Polar metabolites in mouse embryonic erythroid progenitors treated with SHIN1, inosine, or both

Lineage-depleted erythroid progenitor cells from E14.5 mouse embryos were cultured for 48 hours with vehicle, the SHMT1/2 inhibitor SHIN1, inosine, or SHIN1 plus inosine. Serine hydroxymethyltransferases supply one-carbon units to folate metabolism, so SHIN1 mimics folate deficiency and blocks de novo purine synthesis. Inosine feeds purine salvage and can bypass that block. The study links folate restriction to premature erythroid differentiation, a proposed cause of megaloblastic anemia.

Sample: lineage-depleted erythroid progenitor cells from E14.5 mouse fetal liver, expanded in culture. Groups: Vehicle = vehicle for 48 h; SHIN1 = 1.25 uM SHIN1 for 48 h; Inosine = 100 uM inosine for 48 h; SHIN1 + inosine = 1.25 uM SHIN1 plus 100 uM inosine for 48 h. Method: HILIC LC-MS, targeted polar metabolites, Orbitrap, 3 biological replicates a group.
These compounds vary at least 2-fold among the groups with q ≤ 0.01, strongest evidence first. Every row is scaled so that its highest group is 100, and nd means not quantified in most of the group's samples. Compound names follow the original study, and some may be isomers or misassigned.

- Hypoxanthine: Vehicle = 4, SHIN1 = 2, Inosine = 100, SHIN1 + inosine = 97
- Glycerophosphocholine: Vehicle = 99, SHIN1 = 9, Inosine = 100, SHIN1 + inosine = 95
- Taurine: Vehicle = 100, SHIN1 = 8, Inosine = 82, SHIN1 + inosine = 62
- Phosphocholine: Vehicle = 100, SHIN1 = 13, Inosine = 89, SHIN1 + inosine = 89
- Fructose 1,6-bisphosphate: Vehicle = 100, SHIN1 = 20, Inosine = 76, SHIN1 + inosine = 72
- Phosphocreatine: Vehicle = 73, SHIN1 = 27, Inosine = 100, SHIN1 + inosine = 37
- UDP-N-acetylglucosamine: Vehicle = 100, SHIN1 = 33, Inosine = 81, SHIN1 + inosine = 85
- AMP: Vehicle = 100, SHIN1 = 28, Inosine = 69, SHIN1 + inosine = 100
- Acetyl-CoA: Vehicle = 100, SHIN1 = 35, Inosine = 87, SHIN1 + inosine = 91
- ATP: Vehicle = 100, SHIN1 = 41, Inosine = 94, SHIN1 + inosine = 86
- Malic acid: Vehicle = 100, SHIN1 = 45, Inosine = 81, SHIN1 + inosine = 90
- Cystine: Vehicle = 32, SHIN1 = 100, Inosine = 44, SHIN1 + inosine = 40
- Glucose: Vehicle = 44, SHIN1 = 100, Inosine = 41, SHIN1 + inosine = 39
- Sedoheptulose 7-phosphate: Vehicle = 71, SHIN1 = 46, Inosine = 90, SHIN1 + inosine = 100
- 6-Phosphogluconic acid: Vehicle = 47, SHIN1 = 100, Inosine = 78, SHIN1 + inosine = 42

Hypoxanthine is barely detected without inosine but is high in both inosine-treated groups, consistent with breakdown of the added nucleoside. SHIN1 alone lowers ATP, AMP, acetyl-CoA, phosphocholine, glycerophosphocholine and taurine, and adding inosine largely restores them. Glucose and cystine, both medium components, peak under SHIN1 alone; because SHIN1 also pushes these cells toward differentiation, shifts in cell size or maturation may contribute to the differences.